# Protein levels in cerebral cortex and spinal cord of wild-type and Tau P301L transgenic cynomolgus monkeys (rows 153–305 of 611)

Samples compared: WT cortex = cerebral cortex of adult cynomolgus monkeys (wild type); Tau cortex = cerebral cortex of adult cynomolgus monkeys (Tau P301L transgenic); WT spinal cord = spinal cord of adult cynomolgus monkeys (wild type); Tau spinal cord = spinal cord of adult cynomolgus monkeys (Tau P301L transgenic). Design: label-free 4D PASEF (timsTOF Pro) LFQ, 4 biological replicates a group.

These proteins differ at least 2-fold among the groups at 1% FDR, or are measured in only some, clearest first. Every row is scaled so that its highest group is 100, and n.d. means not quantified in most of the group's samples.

| gene name | protein | WT cortex | Tau cortex | WT spinal cord | Tau spinal cord |
| --- | --- | --- | --- | --- | --- |
| EGM_01110 | Protein S100 | 8 | 8 | 63 | 100 |
| SNRPD3 | Small nuclear ribonucleoprotein Sm D3 | 100 | 97 | 8 | 52 |
| EGM_15682 | Complexin-2 | 68 | 100 | 12 | 16 |
| A0A2K5WNK2 | Laminin G domain-containing protein | 68 | 100 | 4 | 19 |
| EIF6 | Eukaryotic translation initiation factor 6 | 11 | 13 | 100 | 35 |
| CLGN | Testis cDNA clone: QtsA-11027, similar to human calmegin (CLGN) | 5 | 6 | 16 | 100 |
| G7PS20 | Macaca fascicularis brain cDNA clone: QflA-22885, similar to human KIAA1045 (KIAA1045), mRNA, RefSeq: XM_048592.4 | 73 | 100 | 14 | 14 |
| GABRB2 | Gamma-aminobutyric acid type A receptor subunit beta2 | 68 | 100 | n.d. | 3 |
| GABBR2 | Gamma-aminobutyric acid type B receptor subunit 2 | 86 | 100 | 5 | 7 |
| SOD3 | Superoxide dismutase | 19 | 4 | 38 | 100 |
| G7NVC5 | Uncharacterized protein | 61 | 100 | 9 | 37 |
| VWA5A | von Willebrand factor A domain containing 5A | 12 | 8 | 100 | 62 |
| EGM_18848 | Membrane-organizing extension spike protein | 16 | 13 | 100 | 86 |
| VASP | Vasodilator stimulated phosphoprotein | 13 | 14 | 100 | 53 |
| GAP43 | Neuromodulin | 81 | 100 | 14 | 15 |
| GGT5 | Gamma-glutamyltransferase 5 | 4 | 6 | 74 | 100 |
| TNIK | TRAF2 and NCK interacting kinase | 89 | 100 | 39 | 10 |
| EGM_04331 | Protein FAM134A | 100 | 91 | 37 | 10 |
| PLEKHA1 | Pleckstrin homology domain containing A1 | 75 | 100 | 8 | 6 |
| EGM_05145 | Ig-like domain-containing protein | 5 | 6 | 100 | 65 |
| EGM_14825 | Neuronal membrane glycoprotein M6-a | 73 | 100 | 19 | 12 |
| SHC3 | SHC adaptor protein 3 | 93 | 100 | 4 | 14 |
| EGM_17897 | MAGUK p55 subfamily member 7 | 65 | 100 | 10 | 26 |
| BMPR2 | receptor protein serine/threonine kinase | 72 | 100 | 7 | 12 |
| TANC2 | Tetratricopeptide repeat, ankyrin repeat and coiled-coil containing 2 | 82 | 100 | 13 | 11 |
| CDKL5 | Cyclin dependent kinase like 5 | 80 | 100 | 6 | 9 |
| CRMP1 | Collapsin response mediator protein 1 | 87 | 100 | 17 | 17 |
| PLXNA2 | Plexin A2 | 100 | 97 | 10 | 14 |
| EGM_16751 | Alpha-actinin-1 | 100 | 60 | n.d. | 7 |
| A0A2K5VYQ9 | Ig-like domain-containing protein | 81 | 100 | 16 | 18 |
| EGM_03602 | Calcium-transporting ATPase | 73 | 100 | 17 | 17 |
| GABBR1 | Gamma-aminobutyric acid type B receptor subunit 1 | 90 | 100 | 7 | 12 |
| KIAA1217 | KIAA1217 | 52 | 100 | 7 | 15 |
| SARM1 | NAD(+) hydrolase SARM1 | 9 | 7 | 100 | 33 |
| ANK1 | Ankyrin 1 | 9 | 26 | 89 | 100 |
| FBXL16 | F-box and leucine rich repeat protein 16 | 78 | 100 | 13 | 17 |
| EGM_10581 | VWFA domain-containing protein | 54 | 100 | 9 | 21 |
| HMGCS1 | Hydroxymethylglutaryl-CoA synthase | 32 | 15 | 100 | 53 |
| EGM_00541 | C2 domain-containing protein | 100 | 92 | 11 | 13 |
| USP31 | Ubiquitin specific peptidase 31 | 6 | 8 | 100 | 13 |
| EGM_07867 | WIP-related protein | 100 | 44 | 13 | 4 |
| TPPP3 | Tubulin polymerization promoting protein family member 3 | 15 | 11 | 100 | 84 |
| PRRT2 | Proline rich transmembrane protein 2 | 69 | 100 | 13 | 9 |
| TARDBP | TAR DNA-binding protein 43 | 100 | 98 | 18 | 11 |
| STAT3 | Signal transducer and activator of transcription | 23 | 18 | 100 | 89 |
| FLNA | Filamin A | 14 | 14 | 92 | 100 |
| ARHGEF7 | Rho guanine nucleotide exchange factor 7 | 94 | 100 | 15 | 18 |
| EGM_10633 | Dedicator of cytokinesis protein 3 | 100 | 92 | 17 | 19 |
| NECAB1 | N-terminal EF-hand calcium binding protein 1 | 91 | 100 | 23 | 12 |
| A0A2K5W6V8 | Macaca fascicularis brain cDNA clone: QflA-20750, similar to human RALBP1 associated Eps domain containing 2 (REPS2), mRNA, RefSeq: NM_004726.1 | 100 | 56 | 30 | 10 |
| MOXD1 | Monooxygenase DBH like 1 | 86 | 100 | 5 | 18 |
| CHGA | Chromogranin A | 100 | 53 | 5 | 8 |
| EGM_17176 | Neurofilament light polypeptide | 14 | 8 | 100 | 62 |
| EGM_17175 | Neurofilament medium polypeptide | 15 | 7 | 100 | 48 |
| PTPRT | protein-tyrosine-phosphatase | 62 | 100 | 5 | 6 |
| PPFIA2 | PTPRF interacting protein alpha 2 | 80 | 100 | 17 | 20 |
| EGM_06331 | SH3 domain-containing protein | 14 | 13 | 59 | 100 |
| TTC9 | Tetratricopeptide repeat domain 9 | 10 | 8 | 100 | 51 |
| A0A7N9ID55 | Uncharacterized protein | 23 | 8 | 100 | 59 |
| OXR1 | Oxidation resistance 1 | 100 | 92 | 42 | 15 |
| PCDH1 | Protocadherin 1 | 65 | 100 | 10 | 15 |
| A0A7N9D6Q1 | Tubulin beta chain | 11 | 23 | 100 | 68 |
| DGKZ | Diacylglycerol kinase | 94 | 100 | 17 | 15 |
| SCN3B | Sodium channel regulatory subunit beta-3 | 45 | 100 | n.d. | 8 |
| CPNE3 | Copine 3 | 19 | 28 | 95 | 100 |
| NSDHL | NAD(P) dependent steroid dehydrogenase-like | 8 | 18 | 100 | 80 |
| SLC30A3 | Solute carrier family 30 member 3 | 95 | 100 | n.d. | 7 |
| PRKCG | Protein kinase C gamma type | 100 | 98 | 12 | 11 |
| MADD | MAP kinase-activating death domain protein | 68 | 100 | 17 | 11 |
| LRRTM3 | Leucine-rich repeat transmembrane neuronal protein 3 | 100 | 90 | n.d. | 6 |
| A0A2K5TUA0 | Ribulose-phosphate 3-epimerase | 9 | 14 | 100 | 37 |
| FLNB | Filamin B | 18 | 14 | 100 | 85 |
| CYP27A1 | Cytochrome P450 family 27 subfamily A member 1 | 18 | 9 | 93 | 100 |
| SERPINB9 | Serpin family B member 9 | 11 | 12 | 100 | 59 |
| PSD | Pleckstrin and Sec7 domain containing | 75 | 100 | n.d. | 6 |
| EGM_12847 | MARVEL domain-containing protein | 15 | 13 | 100 | 58 |
| EGM_13800 | Malic enzyme | 19 | 19 | 100 | 76 |
| EGM_13128 | Dipeptidyl aminopeptidase-like protein 6 | 71 | 100 | 15 | 20 |
| GSN | Gelsolin | 15 | 14 | 90 | 100 |
| EGM_10012 | C2 domain-containing protein | 95 | 100 | 7 | 28 |
| CD59 | CD59 glycoprotein | 14 | 15 | 100 | 65 |
| NPTX1 | Neuronal pentraxin 1 | 92 | 100 | 9 | 8 |
| CELF2 | CUGBP Elav-like family member 2 | 100 | 93 | 9 | 17 |
| CRYM | Ketimine reductase mu-crystallin | 95 | 100 | 13 | 14 |
| SEPTIN5 | Septin | 90 | 100 | 18 | 20 |
| A0A2K5U8K6 | non-specific serine/threonine protein kinase | 100 | 73 | 16 | 21 |
| GPT | alanine transaminase | 15 | 22 | 89 | 100 |
| GSTM2 | Glutathione S-transferase Mu 2 | 19 | 24 | 52 | 100 |
| DCX | Doublecortin | 100 | 94 | 14 | 9 |
| PRDX1 | Peroxiredoxin 1 | 10 | 7 | 100 | 51 |
| PACS1 | Phosphofurin acidic cluster sorting protein 1 | 83 | 100 | 27 | 21 |
| G7NZX1 | N-acyl-aliphatic-L-amino acid amidohydrolase | 26 | 22 | 100 | 85 |
| DLG4 | Discs large MAGUK scaffold protein 4 | 93 | 100 | 17 | 12 |
| EGM_01988 | Potassium voltage-gated channel subfamily B member 1 | 100 | 65 | n.d. | 9 |
| EGM_16998 | GBD/FH3 domain-containing protein | 40 | 12 | 100 | 40 |
| EGM_02645 | Parvalbumin | 11 | 11 | 92 | 100 |
| EGM_09010 | non-specific serine/threonine protein kinase | 41 | 100 | 10 | 24 |
| AVL9 | AVL9 cell migration associated | 100 | 81 | 9 | 15 |
| FRY | FRY microtubule binding protein | 100 | 97 | 11 | 23 |
| DPP10 | Dipeptidyl peptidase like 10 | 89 | 100 | 14 | 13 |
| A0A2K5VFN5 | Cytosolic fatty-acid binding proteins domain-containing protein | 18 | 20 | 100 | 90 |
| EGM_16980 | non-specific serine/threonine protein kinase | 100 | 95 | 13 | 27 |
| PLD2 | Phospholipase | 8 | 13 | 42 | 100 |
| EFR3B | EFR3 homolog B | 79 | 100 | 7 | 24 |
| ARNT2 | Aryl hydrocarbon receptor nuclear translocator 2 | 100 | 100 | 13 | 28 |
| EGM_12002 | Cadherin 13, H-cadherin | 79 | 100 | 7 | 13 |
| EGM_13773 | CD109 antigen | 15 | 14 | 50 | 100 |
| TSPAN7 | Tetraspanin | 83 | 100 | 12 | 13 |
| EGM_06479 | Ectonucleoside triphosphate diphosphohydrolase 2 | 8 | 10 | 50 | 100 |
| RUSF1 | RUS family member 1 | 7 | 100 | 29 | 55 |
| EGM_15538 | Rho guanine nucleotide exchange factor 37 | 8 | 8 | 100 | 50 |
| METTL7A | Methyltransferase like 7A | 11 | 9 | 100 | 70 |
| ASTN1 | Astrotactin 1 | 82 | 100 | 12 | 8 |
| SGIP1 | SH3-containing GRB2-like protein 3-interacting protein 1 | 90 | 100 | 16 | 19 |
| ANXA3 | Annexin | 24 | 16 | 73 | 100 |
| EGM_00104 | Ubiquitin-like domain-containing protein | 10 | 12 | 35 | 100 |
| CPNE7 | Copine 7 | 86 | 100 | 14 | 13 |
| CLTB | Clathrin light chain | 90 | 100 | 16 | 26 |
| A0A2K5W7F0 | Macaca fascicularis brain cDNA clone: QorA-10120, similar to human vesicle amine transport protein 1 homolog (Tcalifornica) (VAT1), mRNA, RefSeq: NM_006373.2 | 20 | 14 | 100 | 81 |
| A0A8J8YRH3 | F-actin monooxygenase | 97 | 100 | 10 | 12 |
| ITGA6 | Integrin subunit alpha 6 | 14 | 20 | 100 | 100 |
| FMN1 | Formin 1 | 7 | 48 | 100 | 67 |
| NBEA | Neurobeachin | 82 | 100 | 17 | 19 |
| ANKRD28 | Ankyrin repeat domain 28 | 91 | 100 | 17 | 25 |
| EGM_08865 | Malic enzyme | 19 | 23 | 100 | 71 |
| GYG1 | Brain cDNA, clone: QtrA-13656, similar to human glycogenin (GYG) | 21 | 16 | 100 | 66 |
| EGM_14635 | glucuronosyltransferase | 27 | 12 | 100 | 71 |
| GPX1 | Glutathione peroxidase | 14 | 10 | 86 | 100 |
| NEDD4L | HECT-type E3 ubiquitin transferase | 78 | 100 | 16 | 44 |
| ARFGAP1 | ADP ribosylation factor GTPase activating protein 1 | 79 | 100 | 10 | 16 |
| PTPN9 | Protein tyrosine phosphatase non-receptor type 9 | 95 | 100 | 12 | 36 |
| DCUN1D3 | DCN1-like protein | 47 | 100 | 10 | 28 |
| GPRIN1 | G protein regulated inducer of neurite outgrowth 1 | 82 | 100 | 14 | 8 |
| R3HDM2 | R3H domain containing 2 | 21 | 100 | 9 | 14 |
| SLC24A2 | Solute carrier family 24 member 2 | 100 | 86 | 17 | 11 |
| DGKB | Diacylglycerol kinase | 90 | 100 | 16 | 23 |
| EGM_16728 | Heat shock-related 70 kDa protein 2 | 11 | 12 | 100 | 51 |
| PRKCE | Protein kinase C | 80 | 100 | 25 | 30 |
| FBXO41 | F-box protein 41 | 63 | 100 | 9 | 9 |
| EGM_05565 | Large ribosomal subunit protein uL16m | 20 | 100 | 9 | 44 |
| SGCD | Sarcoglycan delta | 11 | 13 | 26 | 100 |
| SNCA | Alpha-synuclein | 74 | 100 | 19 | 14 |
| EGM_09435 | Long-chain fatty acid transport protein 1 | 30 | 9 | 41 | 100 |
| PGM3 | Phosphoacetylglucosamine mutase | 15 | 18 | 100 | 55 |
| SLC25A23 | Solute carrier family 25 member 23 | 69 | 100 | 12 | 14 |
| PURB | Purine rich element binding protein B | 68 | 100 | 13 | 15 |
| EGM_09124 | Perilipin | 13 | 9 | 100 | 43 |
| A0A2K5UVC3 | Macaca fascicularis brain cDNA clone: QorA-14055, similar to human Ras suppressor protein 1 (RSU1), transcript variant 1, mRNA, RefSeq: NM_012425.3 | 19 | 10 | 61 | 100 |
| EGM_15597 | Cytoplasmic FMR1-interacting protein | 95 | 100 | 30 | 28 |
| EGM_09965 | SAM domain-containing protein | 82 | 100 | 23 | 20 |
| A0A2K5WHL6 | Actin-related protein 3B | 73 | 100 | 14 | 15 |
| MARK2 | non-specific serine/threonine protein kinase | 94 | 100 | 28 | 27 |
| PLCD1 | Phosphoinositide phospholipase C | 20 | 25 | 100 | 73 |